Title: Proteome of intact human telencephalic brain organoids across 40 to 120 days of culture [1-128 of 770]

Dorsal forebrain-enriched telencephalic organoids were grown from human H9 embryonic stem cells and collected whole at four stages of culture. In these organoids, neural progenitors first generate excitatory cortical neurons and later glial cells, so bulk protein levels track both developmental timing and changing cell composition.

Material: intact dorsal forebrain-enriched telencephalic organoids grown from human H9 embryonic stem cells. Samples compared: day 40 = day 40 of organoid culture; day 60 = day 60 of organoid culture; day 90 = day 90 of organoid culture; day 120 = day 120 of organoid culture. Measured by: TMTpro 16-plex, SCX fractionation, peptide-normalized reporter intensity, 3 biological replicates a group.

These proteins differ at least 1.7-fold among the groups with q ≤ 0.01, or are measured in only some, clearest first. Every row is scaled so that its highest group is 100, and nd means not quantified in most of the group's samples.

• AKAP7 A-kinase anchor protein 7 isoform gamma [Q9P0M2]; day 40 = 11, day 60 = 19, day 90 = 97, day 120 = 100
• CAMK2B Calcium/calmodulin-dependent protein kinase type II subunit beta [Q13554]; day 40 = 15, day 60 = 26, day 90 = 84, day 120 = 100
• AQP4 Aquaporin-4 [P55087]; day 40 = 8, day 60 = 8, day 90 = 9, day 120 = 100
• DMRTA2 Doublesex- and mab-3-related transcription factor A2 [Q96SC8]; day 40 = 100, day 60 = 40, day 90 = 19, day 120 = 16
• HMGA2 High mobility group protein HMGI-C [P52926]; day 40 = 100, day 60 = 59, day 90 = 24, day 120 = 18
• GDA Guanine deaminase [Q9Y2T3]; day 40 = 16, day 60 = 20, day 90 = 65, day 120 = 100
• WNT8B Protein Wnt-8b [Q93098]; day 40 = 100, day 60 = 17, day 90 = 16, day 120 = 13
• RCAN1 Calcipressin-1 [P53805]; day 40 = 20, day 60 = 45, day 90 = 100, day 120 = 83
• NEFM Neurofilament medium polypeptide [P07197]; day 40 = 18, day 60 = 15, day 90 = 75, day 120 = 100
• NEFL Neurofilament light polypeptide [P07196]; day 40 = 15, day 60 = 14, day 90 = 61, day 120 = 100
• DYNC1I1 Cytoplasmic dynein 1 intermediate chain 1 [O14576]; day 40 = 21, day 60 = 35, day 90 = 100, day 120 = 74
• LRRN1 Leucine-rich repeat neuronal protein 1 [Q6UXK5]; day 40 = 100, day 60 = 25, day 90 = 19, day 120 = 22
• TRIM47 E3 ubiquitin-protein ligase TRIM47 [Q96LD4]; day 40 = 13, day 60 = 18, day 90 = 21, day 120 = 100
• VSNL1 Visinin-like protein 1 [P62760]; day 40 = 18, day 60 = 52, day 90 = 100, day 120 = 42
• HOPX Homeodomain-only protein [Q9BPY8]; day 40 = 21, day 60 = 26, day 90 = 50, day 120 = 100
• STX1A Syntaxin-1A [Q16623]; day 40 = 23, day 60 = 35, day 90 = 72, day 120 = 100
• HEPACAM Hepatic and glial cell adhesion molecule [Q14CZ8]; day 40 = 19, day 60 = 24, day 90 = 37, day 120 = 100
• SATB2 DNA-binding protein SATB2 [Q9UPW6]; day 40 = 25, day 60 = 36, day 90 = 100, day 120 = 58
• GINS3 DNA replication complex GINS protein PSF3 [Q9BRX5]; day 40 = 100, day 60 = 60, day 90 = 27, day 120 = 25
• NGEF Ephexin-1 [Q8N5V2]; day 40 = 22, day 60 = 41, day 90 = 96, day 120 = 100
• EFHD1 EF-hand domain-containing protein D1 [Q9BUP0]; day 40 = 100, day 60 = 39, day 90 = 19, day 120 = 24
• BCAN Brevican core protein [Q96GW7]; day 40 = 21, day 60 = 28, day 90 = 40, day 120 = 100
• TNC Tenascin [P24821]; day 40 = 21, day 60 = 25, day 90 = 49, day 120 = 100
• BUB1B Mitotic checkpoint serine/threonine-protein kinase BUB1 beta [O60566]; day 40 = 100, day 60 = 51, day 90 = 28, day 120 = 24
• NASP Nuclear autoantigenic sperm protein [P49321]; day 40 = 100, day 60 = 64, day 90 = 36, day 120 = 32
• CAMKV CaM kinase-like vesicle-associated protein [Q8NCB2]; day 40 = 25, day 60 = 49, day 90 = 100, day 120 = 82
• ZNF521 Zinc finger protein 521 [Q96K83]; day 40 = 100, day 60 = 34, day 90 = 25, day 120 = 22
• CYRIA CYFIP-related Rac1 interactor A [Q9H0Q0]; day 40 = 27, day 60 = 67, day 90 = 100, day 120 = 74
• CPNE6 Copine-6 [O95741]; day 40 = 17, day 60 = 60, day 90 = 76, day 120 = 100
• CKS1B Cyclin-dependent kinases regulatory subunit 1 [P61024]; day 40 = 100, day 60 = 53, day 90 = 29, day 120 = 27
• PRSS12 Neurotrypsin [P56730]; day 40 = 27, day 60 = 29, day 90 = 55, day 120 = 100
• SYN1 Synapsin-1 [P17600]; day 40 = 23, day 60 = 44, day 90 = 89, day 120 = 100
• CXCL12 Stromal cell-derived factor 1 [P48061]; day 40 = 23, day 60 = 32, day 90 = 56, day 120 = 100
• GPM6A Neuronal membrane glycoprotein M6-a [P51674]; day 40 = 27, day 60 = 56, day 90 = 96, day 120 = 100
• GJA1 Gap junction alpha-1 protein [P17302]; day 40 = 100, day 60 = 27, day 90 = 19, day 120 = 58
• SLC6A11 Sodium- and chloride-dependent GABA transporter 3 [P48066]; day 40 = 17, day 60 = 17, day 90 = 40, day 120 = 100
• S100B Protein S100-B [P04271]; day 40 = 24, day 60 = 19, day 90 = 34, day 120 = 100
• GFAP Glial fibrillary acidic protein [P14136]; day 40 = 14, day 60 = 14, day 90 = 23, day 120 = 100
• CNTN1 Contactin-1 [Q12860]; day 40 = 27, day 60 = 45, day 90 = 100, day 120 = 92
• PLXNA4 Plexin-A4 [Q9HCM2]; day 40 = 29, day 60 = 35, day 90 = 86, day 120 = 100
• FABP7 Fatty acid-binding protein, brain [O15540]; day 40 = 29, day 60 = 58, day 90 = 99, day 120 = 100
• FABP3 Fatty acid-binding protein, heart [P05413]; day 40 = 20, day 60 = 42, day 90 = 99, day 120 = 100
• WDHD1 WD repeat and HMG-box DNA-binding protein 1 [O75717]; day 40 = 100, day 60 = 62, day 90 = 35, day 120 = 32
• CHAF1A Chromatin assembly factor 1 subunit A [Q13111]; day 40 = 100, day 60 = 59, day 90 = 35, day 120 = 31
• PDLIM5 PDZ and LIM domain protein 5 [Q96HC4]; day 40 = 100, day 60 = 34, day 90 = 27, day 120 = 21
• NPR3 Atrial natriuretic peptide receptor 3 [P17342]; day 40 = 27, day 60 = 72, day 90 = 100, day 120 = 72
• ARPP21 cAMP-regulated phosphoprotein 21 [Q9UBL0]; day 40 = 29, day 60 = 37, day 90 = 100, day 120 = 94
• ATP1B1 Sodium/potassium-transporting ATPase subunit beta-1 [P05026]; day 40 = 30, day 60 = 41, day 90 = 78, day 120 = 100
• SMARCC1 SWI/SNF complex subunit SMARCC1 [Q92922]; day 40 = 100, day 60 = 60, day 90 = 40, day 120 = 36
• ZFP36L1 mRNA decay activator protein ZFP36L1 [Q07352]; day 40 = 100, day 60 = 56, day 90 = 37, day 120 = 32
• RAP2A Ras-related protein Rap-2a [P10114]; day 40 = 33, day 60 = 47, day 90 = 95, day 120 = 100
• PLXNA2 Plexin-A2 [O75051]; day 40 = 31, day 60 = 61, day 90 = 100, day 120 = 81
• MOXD1 DBH-like monooxygenase protein 1 [Q6UVY6]; day 40 = 15, day 60 = 26, day 90 = 56, day 120 = 100
• FAM124A Protein FAM124A [Q86V42]; day 40 = 33, day 60 = 47, day 90 = 100, day 120 = 97
• GINS1 DNA replication complex GINS protein PSF1 [Q14691]; day 40 = 100, day 60 = 64, day 90 = 39, day 120 = 34
• SCGN Secretagogin [O76038]; day 40 = 17, day 60 = 17, day 90 = 23, day 120 = 100
• PRKCE Protein kinase C epsilon type [Q02156]; day 40 = 33, day 60 = 52, day 90 = 100, day 120 = 93
• ZNF185 Zinc finger protein 185 [O15231]; day 40 = 100, day 60 = 47, day 90 = 38, day 120 = 33
• PRKACB cAMP-dependent protein kinase catalytic subunit beta [P22694]; day 40 = 34, day 60 = 53, day 90 = 93, day 120 = 100
• EYA3 Protein phosphatase EYA3 [Q99504]; day 40 = 100, day 60 = 67, day 90 = 39, day 120 = 35
• THBS2 Thrombospondin-2 [P35442]; day 40 = 34, day 60 = 42, day 90 = 79, day 120 = 100
• AK5 Adenylate kinase isoenzyme 5 [Q9Y6K8]; day 40 = 24, day 60 = 51, day 90 = 76, day 120 = 100
• SFXN3 Sideroflexin-3 [Q9BWM7]; day 40 = 37, day 60 = 62, day 90 = 100, day 120 = 95
• COA4 Cytochrome c oxidase assembly factor 4 homolog, mitochondrial [Q9NYJ1]; day 40 = 100, day 60 = 62, day 90 = 30, day 120 = 38
• LPL Lipoprotein lipase [P06858]; day 40 = 36, day 60 = 50, day 90 = 90, day 120 = 100
• CHRDL1 Chordin-like protein 1 [Q9BU40]; day 40 = 32, day 60 = 51, day 90 = 67, day 120 = 100
• NCS1 Neuronal calcium sensor 1 [P62166]; day 40 = 30, day 60 = 55, day 90 = 100, day 120 = 86
• CSPG5 Chondroitin sulfate proteoglycan 5 [O95196]; day 40 = 31, day 60 = 28, day 90 = 40, day 120 = 100
• LY6H Lymphocyte antigen 6H [O94772]; day 40 = 35, day 60 = 48, day 90 = 92, day 120 = 100
• SLC25A4 ADP/ATP translocase 1 [P12235]; day 40 = 36, day 60 = 60, day 90 = 90, day 120 = 100
• GNAQ Guanine nucleotide-binding protein G(q) subunit alpha [P50148]; day 40 = 35, day 60 = 48, day 90 = 85, day 120 = 100
• SH3GL2 Endophilin-A1 [Q99962]; day 40 = 35, day 60 = 55, day 90 = 100, day 120 = 84
• PITPNC1 Cytoplasmic phosphatidylinositol transfer protein 1 [Q9UKF7]; day 40 = 36, day 60 = 63, day 90 = 100, day 120 = 88
• ROR2 Tyrosine-protein kinase transmembrane receptor ROR2 [Q01974]; day 40 = 100, day 60 = 44, day 90 = 36, day 120 = 31
• NCAM1 Neural cell adhesion molecule 1 [P13591]; day 40 = 34, day 60 = 61, day 90 = 100, day 120 = 90
• PHF24 PHD finger protein 24 [Q9UPV7]; day 40 = 36, day 60 = 51, day 90 = 89, day 120 = 100
• RALGPS1 Ras-specific guanine nucleotide-releasing factor RalGPS1 [Q5JS13]; day 40 = 35, day 60 = 60, day 90 = 100, day 120 = 98
• TIMELESS Protein timeless homolog [Q9UNS1]; day 40 = 100, day 60 = 56, day 90 = 38, day 120 = 37
• AKR1C3 Aldo-keto reductase family 1 member C3 [P42330]; day 40 = 37, day 60 = 49, day 90 = 62, day 120 = 100
• EMX2 Homeobox protein EMX2 [Q04743]; day 40 = 100, day 60 = 54, day 90 = 36, day 120 = 34
• SPOCK1 Testican-1 [Q08629]; day 40 = 37, day 60 = 63, day 90 = 82, day 120 = 100
• GNAO1 Guanine nucleotide-binding protein G(o) subunit alpha [P09471]; day 40 = 35, day 60 = 56, day 90 = 83, day 120 = 100
• ATP1A2 Sodium/potassium-transporting ATPase subunit alpha-2 [P50993]; day 40 = 32, day 60 = 48, day 90 = 76, day 120 = 100
• SYNGR3 Synaptogyrin-3 [O43761]; day 40 = 33, day 60 = 55, day 90 = 92, day 120 = 100
• PCLAF PCNA-associated factor [Q15004]; day 40 = 100, day 60 = 57, day 90 = 28, day 120 = 27
• CBX2 Chromobox protein homolog 2 [Q14781]; day 40 = 100, day 60 = 51, day 90 = 38, day 120 = 40
• DLGAP1 Disks large-associated protein 1 [O14490]; day 40 = 36, day 60 = 69, day 90 = 100, day 120 = 86
• CKMT1A Creatine kinase U-type, mitochondrial [P12532]; day 40 = 38, day 60 = 48, day 90 = 98, day 120 = 100
• PYGO1 Pygopus homolog 1 [Q9Y3Y4]; day 40 = 100, day 60 = 70, day 90 = 52, day 120 = 38
• EGFR Epidermal growth factor receptor [P00533]; day 40 = 34, day 60 = 33, day 90 = 38, day 120 = 100
• SOX5 Transcription factor SOX-5 [P35711]; day 40 = 60, day 60 = 100, day 90 = 56, day 120 = 38
• NTM Neurotrimin [Q9P121]; day 40 = 36, day 60 = 54, day 90 = 95, day 120 = 100
• HNMT Histamine N-methyltransferase [P50135]; day 40 = 35, day 60 = 41, day 90 = 75, day 120 = 100
• CRABP2 Cellular retinoic acid-binding protein 2 [P29373]; day 40 = 100, day 60 = 26, day 90 = 17, day 120 = 15
• WDR47 WD repeat-containing protein 47 [O94967]; day 40 = 37, day 60 = 63, day 90 = 100, day 120 = 92
• PCNA Proliferating cell nuclear antigen [P12004]; day 40 = 100, day 60 = 62, day 90 = 41, day 120 = 39
• TSPO Translocator protein [P30536]; day 40 = 32, day 60 = 49, day 90 = 84, day 120 = 100
• GAP43 Neuromodulin [P17677]; day 40 = 31, day 60 = 61, day 90 = 98, day 120 = 100
• GAS7 Growth arrest-specific protein 7 [O60861]; day 40 = 35, day 60 = 49, day 90 = 100, day 120 = 80
• GNAI1 Guanine nucleotide-binding protein G(i) subunit alpha-1 [P63096]; day 40 = 37, day 60 = 58, day 90 = 100, day 120 = 93
• TTC9B Tetratricopeptide repeat protein 9B [Q8N6N2]; day 40 = 32, day 60 = 61, day 90 = 100, day 120 = 93
• PSD3 PH and SEC7 domain-containing protein 3 [Q9NYI0]; day 40 = 38, day 60 = 56, day 90 = 92, day 120 = 100
• GPD1L Glycerol-3-phosphate dehydrogenase 1-like protein [Q8N335]; day 40 = 39, day 60 = 70, day 90 = 100, day 120 = 82
• POLE3 DNA polymerase epsilon subunit 3 [Q9NRF9]; day 40 = 100, day 60 = 73, day 90 = 54, day 120 = 40
• MKI67 Proliferation marker protein Ki-67 [P46013]; day 40 = 100, day 60 = 64, day 90 = 43, day 120 = 40
• ATP6V1G2 V-type proton ATPase subunit G 2 [O95670]; day 40 = 37, day 60 = 63, day 90 = 100, day 120 = 90
• RTN1 Reticulon-1 [Q16799]; day 40 = 36, day 60 = 52, day 90 = 98, day 120 = 100
• NR4A3 Nuclear receptor subfamily 4 group A member 3 [Q92570]; day 40 = 39, day 60 = 61, day 90 = 100, day 120 = 78
• RGS6 Regulator of G-protein signaling 6 [P49758]; day 40 = 34, day 60 = 53, day 90 = 100, day 120 = 99
• CDH13 Cadherin-13 [P55290]; day 40 = 33, day 60 = 67, day 90 = 79, day 120 = 100
• PLS3 Plastin-3 [P13797]; day 40 = 100, day 60 = 25, day 90 = 19, day 120 = 24
• WLS Protein wntless homolog [Q5T9L3]; day 40 = 100, day 60 = 29, day 90 = 26, day 120 = 26
• CHAF1B Chromatin assembly factor 1 subunit B [Q13112]; day 40 = 100, day 60 = 59, day 90 = 45, day 120 = 41
• ATP1A3 Sodium/potassium-transporting ATPase subunit alpha-3 [P13637]; day 40 = 38, day 60 = 56, day 90 = 86, day 120 = 100
• PTN Pleiotrophin [P21246]; day 40 = 40, day 60 = 78, day 90 = 99, day 120 = 100
• SHTN1 Shootin-1 [A0MZ66]; day 40 = 39, day 60 = 61, day 90 = 100, day 120 = 86
• EEF1A2 Elongation factor 1-alpha 2 [Q05639]; day 40 = 39, day 60 = 64, day 90 = 100, day 120 = 89
• THBS1 Thrombospondin-1 [P07996]; day 40 = 27, day 60 = 31, day 90 = 55, day 120 = 100
• GRIA2 Glutamate receptor 2 [P42262]; day 40 = 33, day 60 = 51, day 90 = 100, day 120 = 89
• OPCML Opioid-binding protein/cell adhesion molecule [Q14982]; day 40 = 34, day 60 = 61, day 90 = 100, day 120 = 77
• DHFR Dihydrofolate reductase [P00374]; day 40 = 100, day 60 = 66, day 90 = 43, day 120 = 38
• CACHD1 VWFA and cache domain-containing protein 1 [Q5VU97]; day 40 = 100, day 60 = 45, day 90 = 38, day 120 = 34
• ATP1B2 Sodium/potassium-transporting ATPase subunit beta-2 [P14415]; day 40 = 38, day 60 = 55, day 90 = 89, day 120 = 100
• GNAZ Guanine nucleotide-binding protein G(z) subunit alpha [P19086]; day 40 = 41, day 60 = 51, day 90 = 75, day 120 = 100
• POLD3 DNA polymerase delta subunit 3 [Q15054]; day 40 = 100, day 60 = 58, day 90 = 42, day 120 = 42
• SLC1A3 Excitatory amino acid transporter 1 [P43003]; day 40 = 33, day 60 = 69, day 90 = 77, day 120 = 100
• NES Nestin [P48681]; day 40 = 100, day 60 = 67, day 90 = 40, day 120 = 48
• CALB1 Calbindin [P05937]; day 40 = 100, day 60 = 32, day 90 = 29, day 120 = 39

Proteins of dividing progenitors and early forebrain patterning, such as HMGA2, DMRTA2, WNT8B, BUB1B, CKS1B and GINS3, are highest at day 40 and decline afterwards. Neuronal proteins (neurofilaments NEFL and NEFM, CAMK2B, STX1A) rise from day 90, and the upper-layer neuron factor SATB2 peaks at day 90. Astrocyte and outer radial glia markers such as AQP4, HOPX, BCAN and TNC peak at day 120, so much of the change reflects a shift in cell types rather than regulation within one cell type.